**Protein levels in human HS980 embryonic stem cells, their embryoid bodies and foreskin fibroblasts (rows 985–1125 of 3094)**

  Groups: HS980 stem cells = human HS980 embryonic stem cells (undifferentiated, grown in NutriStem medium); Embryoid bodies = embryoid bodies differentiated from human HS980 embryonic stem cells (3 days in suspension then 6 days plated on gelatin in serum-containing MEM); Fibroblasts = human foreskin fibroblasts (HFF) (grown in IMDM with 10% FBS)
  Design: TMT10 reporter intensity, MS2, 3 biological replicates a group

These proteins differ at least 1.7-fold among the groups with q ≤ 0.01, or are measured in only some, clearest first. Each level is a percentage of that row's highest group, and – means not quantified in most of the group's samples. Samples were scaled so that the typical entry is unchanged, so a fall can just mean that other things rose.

  SEPTIN6 – Septin-6: HS980 stem cells = 64, Embryoid bodies = 100, Fibroblasts = 38
  CCDC22 – Coiled-coil domain-containing protein 22: HS980 stem cells = 41, Embryoid bodies = 78, Fibroblasts = 100
  SAP30 – Histone deacetylase complex subunit SAP30: HS980 stem cells = 100, Embryoid bodies = 71, Fibroblasts = 39
  EPS8L2 – Epidermal growth factor receptor kinase substrate 8-like protein 2: HS980 stem cells = 41, Embryoid bodies = 100, Fibroblasts = 74
  AP1M2 – AP-1 complex subunit mu-2: HS980 stem cells = 77, Embryoid bodies = 100, Fibroblasts = 41
  CPTP – Ceramide-1-phosphate transfer protein: HS980 stem cells = 24, Embryoid bodies = 51, Fibroblasts = 100
  CHST3 – Carbohydrate sulfotransferase 3: HS980 stem cells = 32, Embryoid bodies = 42, Fibroblasts = 100
  TFPI – Tissue factor pathway inhibitor: HS980 stem cells = 35, Embryoid bodies = 86, Fibroblasts = 100
  TOR1AIP1 – Torsin-1A-interacting protein 1: HS980 stem cells = 41, Embryoid bodies = 54, Fibroblasts = 100
  LAMA5 – Laminin subunit alpha-5: HS980 stem cells = 100, Embryoid bodies = 85, Fibroblasts = 41
  LNPK – Endoplasmic reticulum junction formation protein lunapark: HS980 stem cells = 33, Embryoid bodies = 52, Fibroblasts = 100
  AKR7A2 – Aflatoxin B1 aldehyde reductase member 2: HS980 stem cells = 41, Embryoid bodies = 73, Fibroblasts = 100
  TMEM181 – Transmembrane protein 181: HS980 stem cells = 34, Embryoid bodies = 57, Fibroblasts = 100
  PICALM – Phosphatidylinositol-binding clathrin assembly protein: HS980 stem cells = 40, Embryoid bodies = 71, Fibroblasts = 100
  NES – Nestin: HS980 stem cells = 100, Embryoid bodies = 41, Fibroblasts = 92
  SLC1A4 – Neutral amino acid transporter A: HS980 stem cells = 28, Embryoid bodies = 39, Fibroblasts = 100
  EPHA2 – Ephrin type-A receptor 2: HS980 stem cells = 72, Embryoid bodies = 40, Fibroblasts = 100
  HOOK3 – Protein Hook homolog 3: HS980 stem cells = 39, Embryoid bodies = 69, Fibroblasts = 100
  ASAP1 – Arf-GAP with SH3 domain, ANK repeat and PH domain-containing protein 1: HS980 stem cells = 39, Embryoid bodies = 69, Fibroblasts = 100
  STC2 – Stanniocalcin-2: HS980 stem cells = 37, Embryoid bodies = 63, Fibroblasts = 100
  P4HB – Protein disulfide-isomerase: HS980 stem cells = 41, Embryoid bodies = 53, Fibroblasts = 100
  GGACT – Gamma-glutamylaminecyclotransferase: HS980 stem cells = 34, Embryoid bodies = 65, Fibroblasts = 100
  SLC7A1 – High affinity cationic amino acid transporter 1: HS980 stem cells = 56, Embryoid bodies = 41, Fibroblasts = 100
  CKS1B – Cyclin-dependent kinases regulatory subunit 1: HS980 stem cells = 100, Embryoid bodies = 71, Fibroblasts = 41
  KIAA1217 – Sickle tail protein homolog: HS980 stem cells = 42, Embryoid bodies = 100, Fibroblasts = 42
  SUV39H1 – Histone-lysine N-methyltransferase SUV39H1: HS980 stem cells = 100, Embryoid bodies = 69, Fibroblasts = 33
  ANOS1 – Anosmin-1: HS980 stem cells = 100, Embryoid bodies = 40, Fibroblasts = 52
  IRF9 – Interferon regulatory factor 9: HS980 stem cells = 33, Embryoid bodies = 72, Fibroblasts = 100
  MRAS – Ras-related protein M-Ras: HS980 stem cells = 35, Embryoid bodies = 32, Fibroblasts = 100
  CKMT1A – Creatine kinase U-type, mitochondrial: HS980 stem cells = 100, Embryoid bodies = 73, Fibroblasts = 41
  SNX2 – Sorting nexin-2: HS980 stem cells = 43, Embryoid bodies = 100, Fibroblasts = 42
  CRAT – Carnitine O-acetyltransferase: HS980 stem cells = 41, Embryoid bodies = 46, Fibroblasts = 100
  ZBTB34 – Zinc finger and BTB domain-containing protein 34: HS980 stem cells = 50, Embryoid bodies = 100, Fibroblasts = 33
  CAT – Catalase: HS980 stem cells = 42, Embryoid bodies = 44, Fibroblasts = 100
  HM13 – Signal peptide peptidase: HS980 stem cells = 43, Embryoid bodies = 42, Fibroblasts = 100
  BLVRA – Biliverdin reductase A: HS980 stem cells = 58, Embryoid bodies = 41, Fibroblasts = 100
  MYL4 – Myosin light chain 4: HS980 stem cells = 35, Embryoid bodies = 100, Fibroblasts = 42
  DOK1 – Docking protein 1: HS980 stem cells = 48, Embryoid bodies = 35, Fibroblasts = 100
  ISG15 – Ubiquitin-like protein ISG15: HS980 stem cells = 48, Embryoid bodies = 100, Fibroblasts = 42
  SGPP1 – Sphingosine-1-phosphate phosphatase 1: HS980 stem cells = 40, Embryoid bodies = 100, Fibroblasts = 57
  JCAD – Junctional cadherin 5-associated protein: HS980 stem cells = 42, Embryoid bodies = 100, Fibroblasts = 99
  KAT7 – Histone acetyltransferase KAT7: HS980 stem cells = 100, Embryoid bodies = 86, Fibroblasts = 39
  PRIM2 – DNA primase large subunit: HS980 stem cells = 100, Embryoid bodies = 69, Fibroblasts = 41
  CCNB1 – G2/mitotic-specific cyclin-B1: HS980 stem cells = 100, Embryoid bodies = 47, Fibroblasts = 40
  PIPOX – Peroxisomal sarcosine oxidase: HS980 stem cells = 100, Embryoid bodies = 41, Fibroblasts = 44
  DCLK1 – Serine/threonine-protein kinase DCLK1: HS980 stem cells = 100, Embryoid bodies = 41, Fibroblasts = 40
  DOCK9 – Dedicator of cytokinesis 9: HS980 stem cells = 36, Embryoid bodies = 100, Fibroblasts = 53
  MTDH – Protein LYRIC: HS980 stem cells = 42, Embryoid bodies = 48, Fibroblasts = 100
  LRRC8C – Volume-regulated anion channel subunit LRRC8C: HS980 stem cells = 36, Embryoid bodies = 36, Fibroblasts = 100
  EXOG – Nuclease EXOG, mitochondrial: HS980 stem cells = 67, Embryoid bodies = 40, Fibroblasts = 100
  CLIP1 – CAP-Gly domain-containing linker protein 1: HS980 stem cells = 42, Embryoid bodies = 97, Fibroblasts = 100
  WDHD1 – WD repeat and HMG-box DNA-binding protein 1: HS980 stem cells = 100, Embryoid bodies = 63, Fibroblasts = 41
  ARHGEF9 – Rho guanine nucleotide exchange factor 9: HS980 stem cells = 100, Embryoid bodies = 37, Fibroblasts = 31
  KNOP1 – Lysine-rich nucleolar protein 1: HS980 stem cells = 100, Embryoid bodies = 65, Fibroblasts = 41
  ADGRL3 – Latrophilin-3: HS980 stem cells = 30, Embryoid bodies = 100, Fibroblasts = 68
  RANBP10 – Ran-binding protein 10: HS980 stem cells = 100, Embryoid bodies = 34, Fibroblasts = 40
  GMNN – Geminin: HS980 stem cells = 100, Embryoid bodies = 46, Fibroblasts = 34
  TLE3 – Transducin-like enhancer protein 3: HS980 stem cells = 57, Embryoid bodies = 100, Fibroblasts = 42
  DCAF6 – DDB1- and CUL4-associated factor 6: HS980 stem cells = 38, Embryoid bodies = 47, Fibroblasts = 100
  CST3 – Cystatin-C: HS980 stem cells = 40, Embryoid bodies = 100, Fibroblasts = 69
  AOX1 – Aldehyde oxidase: HS980 stem cells = 51, Embryoid bodies = 31, Fibroblasts = 100
  SEMA3C – Semaphorin-3C: HS980 stem cells = 30, Embryoid bodies = 49, Fibroblasts = 100
  AKAP11 – A-kinase anchor protein 11: HS980 stem cells = 52, Embryoid bodies = 41, Fibroblasts = 100
  GINM1 – Glycoprotein integral membrane protein 1: HS980 stem cells = 36, Embryoid bodies = 28, Fibroblasts = 100
  CCNA2 – Cyclin-A2: HS980 stem cells = 100, Embryoid bodies = 48, Fibroblasts = 41
  FXYD7 – FXYD domain-containing ion transport regulator 7: HS980 stem cells = 100, Embryoid bodies = 36, Fibroblasts = 34
  COTL1 – Coactosin-like protein: HS980 stem cells = 49, Embryoid bodies = 42, Fibroblasts = 100
  CMBL – Carboxymethylenebutenolidase homolog: HS980 stem cells = 72, Embryoid bodies = 40, Fibroblasts = 100
  PPIL3 – Peptidyl-prolyl cis-trans isomerase-like 3: HS980 stem cells = 100, Embryoid bodies = 95, Fibroblasts = 43
  CAPNS1 – Calpain small subunit 1: HS980 stem cells = 42, Embryoid bodies = 77, Fibroblasts = 100
  PALD1 – Paladin: HS980 stem cells = 100, Embryoid bodies = 57, Fibroblasts = 38
  PDLIM7 – PDZ and LIM domain protein 7: HS980 stem cells = 43, Embryoid bodies = 43, Fibroblasts = 100
  SYT6 – Synaptotagmin-6: HS980 stem cells = 100, Embryoid bodies = 41, Fibroblasts = 37
  CYB5R1 – NADH-cytochrome b5 reductase 1: HS980 stem cells = 42, Embryoid bodies = 74, Fibroblasts = 100
  SQLE – Squalene monooxygenase: HS980 stem cells = 100, Embryoid bodies = 55, Fibroblasts = 40
  PTK2B – Protein-tyrosine kinase 2-beta: HS980 stem cells = 33, Embryoid bodies = 100, Fibroblasts = 71
  PWWP2A – PWWP domain-containing protein 2A: HS980 stem cells = 100, Embryoid bodies = 59, Fibroblasts = 41
  TNFRSF11B – Tumor necrosis factor receptor superfamily member 11B: HS980 stem cells = 27, Embryoid bodies = 33, Fibroblasts = 100
  ANK3 – Ankyrin-3: HS980 stem cells = 56, Embryoid bodies = 100, Fibroblasts = 42
  DCN – Decorin: HS980 stem cells = 33, Embryoid bodies = 57, Fibroblasts = 100
  GPATCH4 – G patch domain-containing protein 4: HS980 stem cells = 100, Embryoid bodies = 41, Fibroblasts = 46
  GCA – Grancalcin: HS980 stem cells = 100, Embryoid bodies = 94, Fibroblasts = 43
  ERCC6L – DNA excision repair protein ERCC-6-like: HS980 stem cells = 100, Embryoid bodies = 54, Fibroblasts = 42
  RAB39B – Ras-related protein Rab-39B: HS980 stem cells = 100, Embryoid bodies = 42, Fibroblasts = 31
  GLDC – Glycine dehydrogenase (decarboxylating), mitochondrial: HS980 stem cells = 86, Embryoid bodies = 100, Fibroblasts = 42
  PIP4K2A – Phosphatidylinositol 5-phosphate 4-kinase type-2 alpha: HS980 stem cells = 43, Embryoid bodies = 95, Fibroblasts = 100
  PEX16 – Peroxisomal membrane protein PEX16: HS980 stem cells = 42, Embryoid bodies = 41, Fibroblasts = 100
  SEPHS1 – Selenide, water dikinase 1: HS980 stem cells = 100, Embryoid bodies = 70, Fibroblasts = 42
  SRR – Serine racemase: HS980 stem cells = 41, Embryoid bodies = 84, Fibroblasts = 100
  DHRS7 – Dehydrogenase/reductase SDR family member 7: HS980 stem cells = 42, Embryoid bodies = 60, Fibroblasts = 100
  SALL2 – Sal-like protein 2: HS980 stem cells = 100, Embryoid bodies = 39, Fibroblasts = 37
  MIS18A – Protein Mis18-alpha: HS980 stem cells = 100, Embryoid bodies = 55, Fibroblasts = 42
  GNAO1 – Guanine nucleotide-binding protein G(o) subunit alpha: HS980 stem cells = 100, Embryoid bodies = 82, Fibroblasts = 38
  AFAP1L1 – Actin filament-associated protein 1-like 1: HS980 stem cells = 19, Embryoid bodies = 100, Fibroblasts = 31
  TXNRD1 – Thioredoxin reductase 1, cytoplasmic: HS980 stem cells = 47, Embryoid bodies = 43, Fibroblasts = 100
  CTNNB1 – Catenin beta-1: HS980 stem cells = 47, Embryoid bodies = 100, Fibroblasts = 43
  HP1BP3 – Heterochromatin protein 1-binding protein 3: HS980 stem cells = 42, Embryoid bodies = 77, Fibroblasts = 100
  YAP1 – Transcriptional coactivator YAP1: HS980 stem cells = 42, Embryoid bodies = 100, Fibroblasts = 58
  LRP10 – Low-density lipoprotein receptor-related protein 10: HS980 stem cells = 37, Embryoid bodies = 46, Fibroblasts = 100
  MMP14 – Matrix metalloproteinase-14: HS980 stem cells = 42, Embryoid bodies = 66, Fibroblasts = 100
  MTUS1 – Microtubule-associated tumor suppressor 1: HS980 stem cells = 38, Embryoid bodies = 100, Fibroblasts = 51
  NOLC1 – Nucleolar and coiled-body phosphoprotein 1: HS980 stem cells = 100, Embryoid bodies = 67, Fibroblasts = 41
  H6PD – GDH/6PGL endoplasmic bifunctional protein: HS980 stem cells = 39, Embryoid bodies = 62, Fibroblasts = 100
  PRIM1 – DNA primase small subunit: HS980 stem cells = 100, Embryoid bodies = 69, Fibroblasts = 41
  RP2 – Protein XRP2: HS980 stem cells = 51, Embryoid bodies = 100, Fibroblasts = 43
  ABI3BP – Target of Nesh-SH3: HS980 stem cells = 22, Embryoid bodies = 30, Fibroblasts = 100
  PRR36 – Proline-rich protein 36: HS980 stem cells = 100, Embryoid bodies = 37, Fibroblasts = 40
  SARG – Specifically androgen-regulated gene protein: HS980 stem cells = 32, Embryoid bodies = 50, Fibroblasts = 100
  PMAIP1 – Phorbol-12-myristate-13-acetate-induced protein 1: HS980 stem cells = 100, Embryoid bodies = 32, Fibroblasts = 31
  COPS7A – COP9 signalosome complex subunit 7a: HS980 stem cells = 43, Embryoid bodies = 48, Fibroblasts = 100
  MIEN1 – Migration and invasion enhancer 1: HS980 stem cells = 38, Embryoid bodies = 68, Fibroblasts = 100
  MCM2 – DNA replication licensing factor MCM2: HS980 stem cells = 100, Embryoid bodies = 75, Fibroblasts = 42
  MAP1B – Microtubule-associated protein 1B: HS980 stem cells = 53, Embryoid bodies = 42, Fibroblasts = 100
  ELL2 – RNA polymerase II elongation factor ELL2: HS980 stem cells = 42, Embryoid bodies = 36, Fibroblasts = 100
  SLC67A1 – Solute carrier family 67 member A1: HS980 stem cells = 35, Embryoid bodies = 75, Fibroblasts = 100
  ATP1A3 – Sodium/potassium-transporting ATPase subunit alpha-3: HS980 stem cells = 100, Embryoid bodies = 43, Fibroblasts = 37
  ALG8 – Dolichyl pyrophosphate Glc1Man9GlcNAc2 alpha-1,3-glucosyltransferase: HS980 stem cells = 29, Embryoid bodies = 100, Fibroblasts = 21
  POLA1 – DNA polymerase alpha catalytic subunit: HS980 stem cells = 100, Embryoid bodies = 69, Fibroblasts = 42
  H1-0 – Histone H1.0: HS980 stem cells = 38, Embryoid bodies = 100, Fibroblasts = 55
  ERBB2 – Receptor tyrosine-protein kinase erbB-2: HS980 stem cells = 100, Embryoid bodies = 53, Fibroblasts = 40
  RNASET2 – Ribonuclease T2: HS980 stem cells = 41, Embryoid bodies = 100, Fibroblasts = 43
  MDN1 – Midasin: HS980 stem cells = 100, Embryoid bodies = 63, Fibroblasts = 42
  FANCI – Fanconi anemia group I protein: HS980 stem cells = 100, Embryoid bodies = 75, Fibroblasts = 43
  TOM1 – Target of Myb1 membrane trafficking protein: HS980 stem cells = 43, Embryoid bodies = 76, Fibroblasts = 100
  SAAL1 – Protein SAAL1: HS980 stem cells = 100, Embryoid bodies = 67, Fibroblasts = 41
  CD47 – Leukocyte surface antigen CD47: HS980 stem cells = 36, Embryoid bodies = 72, Fibroblasts = 100
  NPC2 – NPC intracellular cholesterol transporter 2: HS980 stem cells = 42, Embryoid bodies = 100, Fibroblasts = 52
  KIF21A – Kinesin-like protein KIF21A: HS980 stem cells = 100, Embryoid bodies = 82, Fibroblasts = 43
  ACTN4 – Alpha-actinin-4: HS980 stem cells = 43, Embryoid bodies = 69, Fibroblasts = 100
  UPF3B – Regulator of nonsense transcripts 3B: HS980 stem cells = 100, Embryoid bodies = 84, Fibroblasts = 40
  SMURF2 – E3 ubiquitin-protein ligase SMURF2: HS980 stem cells = 41, Embryoid bodies = 40, Fibroblasts = 100
  IFI35 – Interferon-induced 35 kDa protein: HS980 stem cells = 34, Embryoid bodies = 53, Fibroblasts = 100
  SLC17A5 – Sialin: HS980 stem cells = 39, Embryoid bodies = 34, Fibroblasts = 100
  SUMF1 – Formylglycine-generating enzyme: HS980 stem cells = 41, Embryoid bodies = 54, Fibroblasts = 100
  TOLLIP – Toll-interacting protein: HS980 stem cells = 43, Embryoid bodies = 72, Fibroblasts = 100
  MKI67 – Proliferation marker protein Ki-67: HS980 stem cells = 100, Embryoid bodies = 42, Fibroblasts = 46
  CHAF1A – Chromatin assembly factor 1 subunit A: HS980 stem cells = 100, Embryoid bodies = 51, Fibroblasts = 43
  TACC1 – Transforming acidic coiled-coil-containing protein 1: HS980 stem cells = 44, Embryoid bodies = 99, Fibroblasts = 100
  STAG2 – Cohesin subunit SA-2: HS980 stem cells = 100, Embryoid bodies = 87, Fibroblasts = 43
  MYO5A – Unconventional myosin-Va: HS980 stem cells = 44, Embryoid bodies = 45, Fibroblasts = 100
  ERRFI1 – ERBB receptor feedback inhibitor 1: HS980 stem cells = 38, Embryoid bodies = 100, Fibroblasts = 43